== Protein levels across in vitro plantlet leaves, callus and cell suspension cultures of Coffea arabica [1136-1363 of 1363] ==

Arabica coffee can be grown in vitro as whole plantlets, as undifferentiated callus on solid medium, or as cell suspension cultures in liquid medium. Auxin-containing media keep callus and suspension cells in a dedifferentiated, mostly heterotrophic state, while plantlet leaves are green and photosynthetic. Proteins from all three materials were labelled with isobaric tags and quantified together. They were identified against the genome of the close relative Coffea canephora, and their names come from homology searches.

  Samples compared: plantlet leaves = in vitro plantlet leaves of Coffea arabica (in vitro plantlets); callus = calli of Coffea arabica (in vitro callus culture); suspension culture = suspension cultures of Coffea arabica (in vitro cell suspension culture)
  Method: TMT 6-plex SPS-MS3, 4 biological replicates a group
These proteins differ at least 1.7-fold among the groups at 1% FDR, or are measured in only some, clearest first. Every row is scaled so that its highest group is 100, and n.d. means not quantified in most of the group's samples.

  CDP05823 (60S ribosomal protein L8); plantlet leaves = 59, callus = 55, suspension culture = 100
  CDO99456 (60S ribosomal protein L13a-3); plantlet leaves = 49, callus = 63, suspension culture = 100
  CDP04705; plantlet leaves = 51, callus = 89, suspension culture = 100
  CDP14006 (60S ribosomal protein L35a-3); plantlet leaves = 56, callus = 57, suspension culture = 100
  CDP03602 (Probable glutathione peroxidase 4); plantlet leaves = 56, callus = 100, suspension culture = 45
  CDP02820 (Splicing factor U2af large subunit B); plantlet leaves = 100, callus = 53, suspension culture = 89
  CDP02254 (Cystathionine gamma-synthase 1, chloroplastic); plantlet leaves = 48, callus = 70, suspension culture = 100
  CDP04033 (60S ribosomal protein L10); plantlet leaves = 55, callus = 68, suspension culture = 100
  PGM1 (Phosphoglucomutase, cytoplasmic) from Populus tremula; plantlet leaves = 48, callus = 100, suspension culture = 86
  CDP13653 (Proteasome activator subunit 4); plantlet leaves = 54, callus = 76, suspension culture = 100
  CDP04069 (Protein TIC110, chloroplastic); plantlet leaves = 100, callus = 71, suspension culture = 57
  CDP07530; plantlet leaves = 26, callus = 69, suspension culture = 100
  CDO98142 (Embryo-specific protein ATS3A); plantlet leaves = 93, callus = 100, suspension culture = 51
  CDP01855; plantlet leaves = 100, callus = 52, suspension culture = 63
  CDP02710 (Protease Do-like 7); plantlet leaves = 45, callus = 62, suspension culture = 100
  CDP00263; plantlet leaves = 84, callus = 54, suspension culture = 100
  CDP05267; plantlet leaves = 100, callus = 86, suspension culture = 49
  CDP16502 (Putative late blight resistance protein homolog R1A-10); plantlet leaves = 61, callus = 100, suspension culture = 57
  CDO98014 (Malonate--CoA ligase); plantlet leaves = 49, callus = 58, suspension culture = 100
  CDP19933; plantlet leaves = 40, callus = 100, suspension culture = 86
  CDO98244 (Heat shock 70 kDa protein 4); plantlet leaves = 42, callus = 36, suspension culture = 100
  psbB (Photosystem II CP47 reaction center protein) from Angiopteris evecta; plantlet leaves = 100, callus = 91, suspension culture = 23
  CDP11723 (Secretory carrier-associated membrane protein 4); plantlet leaves = 52, callus = 100, suspension culture = 59
  CDP15196 (S-adenosylmethionine synthase 3); plantlet leaves = 100, callus = 50, suspension culture = 74
  CDP05080 (Spermine synthase); plantlet leaves = 100, callus = 50, suspension culture = 84
  CDP16532 (Chaperone protein ClpB1); plantlet leaves = 75, callus = 56, suspension culture = 100
  CDP11071 (60S ribosomal protein L6-3); plantlet leaves = 61, callus = 50, suspension culture = 100
  CDP07233; plantlet leaves = 57, callus = 100, suspension culture = 92
  TFT4 (14-3-3 protein 4) from Solanum lycopersicum; plantlet leaves = 55, callus = 100, suspension culture = 82
  CDP03767; plantlet leaves = 41, callus = 100, suspension culture = 90
  CDO99575; plantlet leaves = 47, callus = 70, suspension culture = 100
  CDP16159 (La protein 1); plantlet leaves = 52, callus = 60, suspension culture = 100
  CDP02823 (Outer envelope pore protein 24A, chloroplastic); plantlet leaves = 100, callus = 53, suspension culture = 54
  CDP17069; plantlet leaves = 100, callus = 48, suspension culture = 47
  CDP08271 (ATP-dependent zinc metalloprotease FTSH 4, mitochondrial); plantlet leaves = 45, callus = 65, suspension culture = 100
  CDP11901 (Dirigent protein 23); plantlet leaves = 100, callus = 60, suspension culture = 44
  CDP01147 (Uncharacterized oxidoreductase At4g09670); plantlet leaves = 100, callus = 60, suspension culture = 52
  CDP09803 (Plant UBX domain-containing protein 9); plantlet leaves = 54, callus = 65, suspension culture = 100
  CDP21749; plantlet leaves = 44, callus = 50, suspension culture = 100
  P25795 (Aldehyde dehydrogenase family 7 member A1) from Pisum sativum; plantlet leaves = 47, callus = 73, suspension culture = 100
  CDP00938; plantlet leaves = 57, callus = 84, suspension culture = 100
  CDP06647 (Probable histone H2A.1); plantlet leaves = 100, callus = 65, suspension culture = 41
  CDP18248 (Lon protease homolog, mitochondrial); plantlet leaves = 57, callus = 82, suspension culture = 100
  CDP11129; plantlet leaves = 49, callus = 63, suspension culture = 100
  CDP09510; plantlet leaves = 31, callus = 50, suspension culture = 100
  CDP22269; plantlet leaves = 83, callus = 100, suspension culture = 52
  CDP04680 (Ent-kaur-16-ene synthase, chloroplastic); plantlet leaves = 54, callus = 83, suspension culture = 100
  CDO98800 (Importin subunit alpha-1a); plantlet leaves = 55, callus = 100, suspension culture = 97
  MAGO2 (Protein mago nashi homolog 2) from Oryza sativa; plantlet leaves = 100, callus = 56, suspension culture = 80
  CDP04450; plantlet leaves = 55, callus = 54, suspension culture = 100
  CDP16031 (60S ribosomal protein L27-3); plantlet leaves = 74, callus = 58, suspension culture = 100
  CDP17768 (Glutathione S-transferase zeta class); plantlet leaves = 100, callus = 60, suspension culture = 44
  CDP09742 (Serine/threonine-protein kinase BSK7); plantlet leaves = 55, callus = 100, suspension culture = 50
  CDP06485 (LIMR family protein At5g01460); plantlet leaves = 86, callus = 100, suspension culture = 54
  CC-1 (Cytochrome c) from Oryza sativa; plantlet leaves = 39, callus = 51, suspension culture = 100
  CDP20599 (Probable prolyl 4-hydroxylase 6); plantlet leaves = 37, callus = 100, suspension culture = 97
  CDP19641 (18.2 kDa class I heat shock protein); plantlet leaves = 29, callus = 29, suspension culture = 100
  AOX2 (Ubiquinol oxidase 2, mitochondrial) from Arabidopsis thaliana; plantlet leaves = 100, callus = 49, suspension culture = 56
  CDP15176 (Aspartic proteinase oryzasin-1); plantlet leaves = 99, callus = 100, suspension culture = 44
  CDP19989; plantlet leaves = 100, callus = 45, suspension culture = 45
  CDO97918; plantlet leaves = 41, callus = 91, suspension culture = 100
  CDP12606 (Alpha-glucosidase); plantlet leaves = 91, callus = 100, suspension culture = 44
  CDP00008 (Serine/arginine-rich splicing factor RS2Z33); plantlet leaves = 72, callus = 54, suspension culture = 100
  CDO99782 (Glycerol-3-phosphate dehydrogenase SDP6, mitochondrial); plantlet leaves = 56, callus = 93, suspension culture = 100
  CDP11011; plantlet leaves = 56, callus = 83, suspension culture = 100
  CDP13198 (Alpha-glucan water dikinase, chloroplastic); plantlet leaves = 51, callus = 59, suspension culture = 100
  CDP06090 (Tyrosine--tRNA ligase 1, cytoplasmic); plantlet leaves = 56, callus = 76, suspension culture = 100
  CDP05766; plantlet leaves = 100, callus = 72, suspension culture = 47
  CDO98281 (Glutamyl-tRNA(Gln) amidotransferase subunit A, chloroplastic/mitochondrial); plantlet leaves = 55, callus = 100, suspension culture = 73
  CDO98551 (Subtilisin-like protease SBT2.6); plantlet leaves = 100, callus = 48, suspension culture = 48
  CDP18884; plantlet leaves = 50, callus = 60, suspension culture = 100
  CDP10971; plantlet leaves = 100, callus = 45, suspension culture = 40
  CDP00142 (Uncharacterized protein At2g39795, mitochondrial); plantlet leaves = 54, callus = 67, suspension culture = 100
  CDP02191; plantlet leaves = 100, callus = 57, suspension culture = 52
  P00066 (Cytochrome c) from Nigella damascena; plantlet leaves = 73, callus = 48, suspension culture = 100
  CDP13337 (REF/SRPP-like protein At1g67360); plantlet leaves = 54, callus = 100, suspension culture = 61
  CDP02600; plantlet leaves = 52, callus = 54, suspension culture = 100
  CDP04073 (Alanine--glyoxylate aminotransferase 2 homolog 3, mitochondrial); plantlet leaves = 53, callus = 96, suspension culture = 100
  CDP18953 (Acetyl-CoA acetyltransferase, cytosolic 1); plantlet leaves = 87, callus = 53, suspension culture = 100
  CDP13499 (Probable sugar phosphate/phosphate translocator At2g25520); plantlet leaves = 45, callus = 100, suspension culture = 79
  CDP09382; plantlet leaves = 100, callus = 40, suspension culture = 44
  CDP14218; plantlet leaves = 36, callus = 82, suspension culture = 100
  CDO97086 (Dynein assembly factor with WDR repeat domains 1); plantlet leaves = 51, callus = 96, suspension culture = 100
  CDP05193 (Tubulin beta-8 chain); plantlet leaves = 53, callus = 97, suspension culture = 100
  CDP17809 (Probable carboxylesterase 8); plantlet leaves = 94, callus = 45, suspension culture = 100
  CDO98878; plantlet leaves = 41, callus = 65, suspension culture = 100
  CDP19061 (Acyl-CoA-binding protein); plantlet leaves = 100, callus = 57, suspension culture = 94
  CDP19530 (4-hydroxy-tetrahydrodipicolinate synthase, chloroplastic); plantlet leaves = 76, callus = 100, suspension culture = 58
  CDP16938 (Inosine-5'-monophosphate dehydrogenase); plantlet leaves = 100, callus = 51, suspension culture = 51
  CDP02004; plantlet leaves = 100, callus = 97, suspension culture = 57
  CDP13239 (Eukaryotic translation initiation factor 4B1); plantlet leaves = 85, callus = 54, suspension culture = 100
  CDP04642 (60S ribosomal protein L38); plantlet leaves = 58, callus = 57, suspension culture = 100
  CDO97707 (Arginase 1, mitochondrial); plantlet leaves = 56, callus = 73, suspension culture = 100
  CDP08765; plantlet leaves = 79, callus = 50, suspension culture = 100
  CDP08730; plantlet leaves = 50, callus = 58, suspension culture = 100
  CDP19957 (Probable pectate lyase 22); plantlet leaves = 55, callus = 81, suspension culture = 100
  CDP19750; plantlet leaves = 100, callus = 44, suspension culture = 30
  CDP15943 (Phospholipase A1-II 3); plantlet leaves = 100, callus = 55, suspension culture = 54
  CDP01315; plantlet leaves = 64, callus = 100, suspension culture = 56
  CDP03934 (Peptidyl-prolyl cis-trans isomerase FKBP15-1); plantlet leaves = 55, callus = 59, suspension culture = 100
  CDO99818 (Probable small nuclear ribonucleoprotein F); plantlet leaves = 88, callus = 54, suspension culture = 100
  CDP01780; plantlet leaves = 100, callus = 49, suspension culture = 46
  CDP07352; plantlet leaves = 57, callus = 100, suspension culture = 46
  CDO97433; plantlet leaves = 100, callus = 50, suspension culture = 62
  CDP11305 (Small ubiquitin-related modifier 1); plantlet leaves = 84, callus = 54, suspension culture = 100
  CDP19662 (Adenylylsulfatase HINT1); plantlet leaves = 100, callus = 57, suspension culture = 61
  CDP01916; plantlet leaves = 54, callus = 75, suspension culture = 100
  CDP06641 (Actin-depolymerizing factor 1); plantlet leaves = 53, callus = 100, suspension culture = 99
  CDP07763; plantlet leaves = 42, callus = 100, suspension culture = 54
  CDP00815 (Pectinesterase 2); plantlet leaves = 100, callus = 55, suspension culture = 28
  CDP03573; plantlet leaves = 98, callus = 55, suspension culture = 100
  CDP17754; plantlet leaves = 100, callus = 56, suspension culture = 58
  CDP06325 (60S ribosomal protein L4-1); plantlet leaves = 65, callus = 56, suspension culture = 100
  CDP01465; plantlet leaves = 100, callus = 46, suspension culture = 33
  CDP02981 (NADPH--cytochrome P450 reductase); plantlet leaves = 52, callus = 81, suspension culture = 100
  CDP09126 (17.5 kDa class I heat shock protein); plantlet leaves = 42, callus = 52, suspension culture = 100
  CDP00311 (40S ribosomal protein S9-2); plantlet leaves = 58, callus = 57, suspension culture = 100
  CDP08336; plantlet leaves = 100, callus = 57, suspension culture = 48
  CDP17960 (Branched-chain-amino-acid aminotransferase-like protein 2); plantlet leaves = 49, callus = 100, suspension culture = 70
  CDP11459 (Glutathione transferase GST 23); plantlet leaves = 44, callus = 92, suspension culture = 100
  CDP15441; plantlet leaves = 100, callus = 84, suspension culture = 45
  AIP1 (DEAD-box ATP-dependent RNA helicase 56) from Oryza sativa; plantlet leaves = 100, callus = 56, suspension culture = 88
  CDP05068 (Probable pectinesterase/pectinesterase inhibitor 34); plantlet leaves = 81, callus = 100, suspension culture = 48
  CDP09136 (Neutral ceramidase 1); plantlet leaves = 54, callus = 100, suspension culture = 63
  CDP01433 (Acyl-coenzyme A oxidase 2, peroxisomal); plantlet leaves = 49, callus = 51, suspension culture = 100
  CDP01913 (Peptidyl-prolyl cis-trans isomerase Pin1); plantlet leaves = 47, callus = 100, suspension culture = 90
  CDP16695 (Mitochondrial import receptor subunit TOM20); plantlet leaves = 57, callus = 58, suspension culture = 100
  CDP04540; plantlet leaves = 41, callus = 70, suspension culture = 100
  CDP16739 (Alpha-mannosidase At3g26720); plantlet leaves = 95, callus = 100, suspension culture = 51
  CDP12110; plantlet leaves = 56, callus = 84, suspension culture = 100
  CDP06782 (S-adenosylmethionine synthase 3); plantlet leaves = 72, callus = 54, suspension culture = 100
  CDO97342; plantlet leaves = 100, callus = 59, suspension culture = 56
  CDP05162 (rRNA 2'-O-methyltransferase fibrillarin 2); plantlet leaves = 44, callus = 57, suspension culture = 100
  CDP10282 (Probable aldo-keto reductase 2); plantlet leaves = 35, callus = 90, suspension culture = 100
  GOLS4 (Galactinol synthase 4) from Arabidopsis thaliana; plantlet leaves = 100, callus = 41, suspension culture = 40
  CDP11707 (Phosphomevalonate kinase, peroxisomal); plantlet leaves = 100, callus = 45, suspension culture = 74
  CDP06553 (Probable glutathione S-transferase); plantlet leaves = 49, callus = 81, suspension culture = 100
  CDP06924; plantlet leaves = 100, callus = 81, suspension culture = 50
  CDP10625 (Ubiquitin-conjugating enzyme E2 variant 1D); plantlet leaves = 58, callus = 82, suspension culture = 100
  CDP14410 (Heterogeneous nuclear ribonucleoprotein 1); plantlet leaves = 100, callus = 55, suspension culture = 68
  CDO99014; plantlet leaves = 100, callus = 45, suspension culture = 38
  GAPC2 (Glyceraldehyde-3-phosphate dehydrogenase 2, cytosolic) from Zea mays; plantlet leaves = 41, callus = 70, suspension culture = 100
  CDO97194 (40S ribosomal protein S16); plantlet leaves = 61, callus = 54, suspension culture = 100
  CDO97787; plantlet leaves = 56, callus = 100, suspension culture = 55
  CDP14114 (Villin-4); plantlet leaves = 100, callus = 68, suspension culture = 53
  CDP15561 (DnaJ protein homolog ANJ1); plantlet leaves = 50, callus = 62, suspension culture = 100
  CDO99642 (Vesicle-associated protein 4-2); plantlet leaves = 96, callus = 100, suspension culture = 47
  CDP06876 (Bifunctional nitrilase/nitrile hydratase NIT4A); plantlet leaves = 98, callus = 100, suspension culture = 54
  CDP12845 (Nucleolin 1); plantlet leaves = 100, callus = 58, suspension culture = 89
  CDP07300; plantlet leaves = 100, callus = 44, suspension culture = 50
  CDP05116 (Plastidial pyruvate kinase 2); plantlet leaves = 58, callus = 80, suspension culture = 100
  CDP07426 (Ultraviolet-B receptor UVR8); plantlet leaves = 100, callus = 57, suspension culture = 87
  CDP17645 (NADH--cytochrome b5 reductase 1); plantlet leaves = 56, callus = 100, suspension culture = 83
  CDP19302; plantlet leaves = 45, callus = 95, suspension culture = 100
  CDP07526 (Glucose-6-phosphate isomerase, cytosolic); plantlet leaves = 52, callus = 91, suspension culture = 100
  CDP09397; plantlet leaves = 57, callus = 62, suspension culture = 100
  CDP06403; plantlet leaves = 81, callus = 100, suspension culture = 52
  CDP11139 (Probable 2-oxoglutarate-dependent dioxygenase AOP1); plantlet leaves = 57, callus = 79, suspension culture = 100
  SHM4 (Serine hydroxymethyltransferase 4) from Arabidopsis thaliana; plantlet leaves = 72, callus = 100, suspension culture = 55
  CDP02722 (ATP-dependent Clp protease proteolytic subunit 3, chloroplastic); plantlet leaves = 100, callus = 62, suspension culture = 49
  CDP06176; plantlet leaves = 55, callus = 83, suspension culture = 100
  CDO98534; plantlet leaves = 48, callus = 92, suspension culture = 100
  CDP02257 (Uncharacterized protein At5g39570); plantlet leaves = 56, callus = 100, suspension culture = 77
  CDP13307 (3-oxoacyl-[acyl-carrier-protein] reductase, chloroplastic); plantlet leaves = 100, callus = 55, suspension culture = 61
  PPA-AT (Bifunctional aspartate aminotransferase and glutamate/aspartate-prephenate aminotransferase) from Petunia hybrida; plantlet leaves = 54, callus = 89, suspension culture = 100
  CDP15269 (Pectinesterase 3); plantlet leaves = 100, callus = 69, suspension culture = 57
  CDP19676 (Calcium-dependent protein kinase SK5); plantlet leaves = 45, callus = 78, suspension culture = 100
  ndhJ (NAD(P)H-quinone oxidoreductase subunit J, chloroplastic) from Coffea arabica; plantlet leaves = 100, callus = 42, suspension culture = 37
  CDP07270; plantlet leaves = 43, callus = 66, suspension culture = 100
  CDP06545 (17.5 kDa class I heat shock protein); plantlet leaves = 36, callus = 54, suspension culture = 100
  CDP06010 (EP1-like glycoprotein 2); plantlet leaves = 50, callus = 100, suspension culture = 87
  CDP05076 (Glutamate synthase); plantlet leaves = 100, callus = 72, suspension culture = 57
  CDP03195; plantlet leaves = 55, callus = 57, suspension culture = 100
  ALAAT2 (Alanine aminotransferase 2, mitochondrial) from Arabidopsis thaliana; plantlet leaves = 56, callus = 58, suspension culture = 100
  CDP09262; plantlet leaves = 57, callus = 100, suspension culture = 91
  CDO97733 (Pyrophosphate-energized membrane proton pump 2); plantlet leaves = 57, callus = 92, suspension culture = 100
  CDP15567 (Serine/threonine-protein phosphatase BSL3); plantlet leaves = 100, callus = 64, suspension culture = 44
  CDO98511 (Inorganic pyrophosphatase TTM1); plantlet leaves = 100, callus = 46, suspension culture = 39
  CDP06637 (Short-chain dehydrogenase TIC 32 B, chloroplastic); plantlet leaves = 100, callus = 53, suspension culture = 63
  CDP01356; plantlet leaves = 100, callus = 80, suspension culture = 53
  CDP20926; plantlet leaves = 100, callus = 57, suspension culture = 50
  CDP09978; plantlet leaves = 100, callus = 59, suspension culture = 54
  CDP13575; plantlet leaves = 57, callus = 100, suspension culture = 99
  CDP20647 (60S ribosomal protein L7a-1); plantlet leaves = 69, callus = 54, suspension culture = 100
  CDP09009; plantlet leaves = 100, callus = 69, suspension culture = 42
  CDO96746 (Hexose carrier protein HEX6); plantlet leaves = 90, callus = 100, suspension culture = 53
  CDP08007; plantlet leaves = 52, callus = 100, suspension culture = 90
  CDP08863; plantlet leaves = 100, callus = 62, suspension culture = 41
  CDP19849 (Nucleolin 2); plantlet leaves = 93, callus = 55, suspension culture = 100
  CDP14142 (Nuclear pore complex protein NUP93A); plantlet leaves = 56, callus = 84, suspension culture = 100
  CDP19639 (18.5 kDa class I heat shock protein); plantlet leaves = 100, callus = 65, suspension culture = 49
  CDP03935 (Peptidyl-prolyl cis-trans isomerase FKBP62); plantlet leaves = 42, callus = 68, suspension culture = 100
  UPTG (Probable UDP-arabinopyranose mutase 1) from Zea mays; plantlet leaves = 100, callus = 64, suspension culture = 57
  CDP15034 (Nucleoside diphosphate kinase 2, chloroplastic); plantlet leaves = 100, callus = 45, suspension culture = 52
  CDP09195; plantlet leaves = 56, callus = 100, suspension culture = 68
  CDP15236 (Intermediate cleaving peptidase 55, mitochondrial); plantlet leaves = 100, callus = 50, suspension culture = 73
  CDP07038 (ADP-ribosylation factor-like protein 8c); plantlet leaves = 100, callus = 57, suspension culture = 76
  CDP14965 (Anamorsin homolog); plantlet leaves = 49, callus = 100, suspension culture = 85
  CDP01928; plantlet leaves = 54, callus = 100, suspension culture = 66
  accD (Acetyl-coenzyme A carboxylase carboxyl transferase subunit beta, chloroplastic) from Coffea arabica; plantlet leaves = 100, callus = 46, suspension culture = 76
  CDP11417 (Cellulose synthase A catalytic subunit 6); plantlet leaves = 68, callus = 100, suspension culture = 46
  CDP11254 (Adenylylsulfatase HINT1); plantlet leaves = 100, callus = 56, suspension culture = 52
  CDP18960; plantlet leaves = 47, callus = 100, suspension culture = 86
  CDP03936 (40S ribosomal protein S8-1); plantlet leaves = 100, callus = 54, suspension culture = 95
  CDP04919; plantlet leaves = 100, callus = 53, suspension culture = 66
  CDP05951; plantlet leaves = 58, callus = 100, suspension culture = 87
  CDP08858 ((+)-neomenthol dehydrogenase); plantlet leaves = 100, callus = 49, suspension culture = 48
  CDO98309; plantlet leaves = 100, callus = 80, suspension culture = 49
  CDP12640 (Probable caffeine synthase 4); plantlet leaves = 74, callus = 100, suspension culture = 46
  CDO97106; plantlet leaves = 83, callus = 55, suspension culture = 100
  CDO97756 (Glutamyl-tRNA reductase-binding protein, chloroplastic); plantlet leaves = 100, callus = 79, suspension culture = 55
  CDP13052 (ABC transporter B family member 2); plantlet leaves = 55, callus = 76, suspension culture = 100
  CDP05010 (Probable 6-phosphogluconolactonase 4, chloroplastic); plantlet leaves = 100, callus = 54, suspension culture = 72
  CDP05316 (21 kDa protein); plantlet leaves = 46, callus = 88, suspension culture = 100
  CDP07149 (Protein disulfide-isomerase 5-1); plantlet leaves = 56, callus = 62, suspension culture = 100
  CDO97039 (Universal stress protein A-like protein); plantlet leaves = 100, callus = 90, suspension culture = 49
  CDP16858 (Alanine--tRNA ligase); plantlet leaves = 50, callus = 78, suspension culture = 100
  CDO98847 (Glyoxysomal fatty acid beta-oxidation multifunctional protein MFP-a); plantlet leaves = 58, callus = 70, suspension culture = 100
  CDP16945 (Dirigent protein 2); plantlet leaves = 48, callus = 100, suspension culture = 80
  CDP09064 (Expansin-A6); plantlet leaves = 48, callus = 100, suspension culture = 72
  CDO96947; plantlet leaves = 57, callus = 76, suspension culture = 100
  CAFP (Cell division cycle protein 48 homolog) from Capsicum annuum; plantlet leaves = 53, callus = 99, suspension culture = 100
  CDP17899 (Chorismate mutase 2); plantlet leaves = 55, callus = 100, suspension culture = 87
  CDP17360 (Serine carboxypeptidase-like 18); plantlet leaves = 51, callus = 100, suspension culture = 53
  CDP16255; plantlet leaves = 57, callus = 94, suspension culture = 100
  CDP19233 (Heat shock protein 90-6, mitochondrial); plantlet leaves = 64, callus = 58, suspension culture = 100
  CDP04868 (Major allergen Pru ar 1); plantlet leaves = 69, callus = 57, suspension culture = 100
  CDP07235; plantlet leaves = 57, callus = 88, suspension culture = 100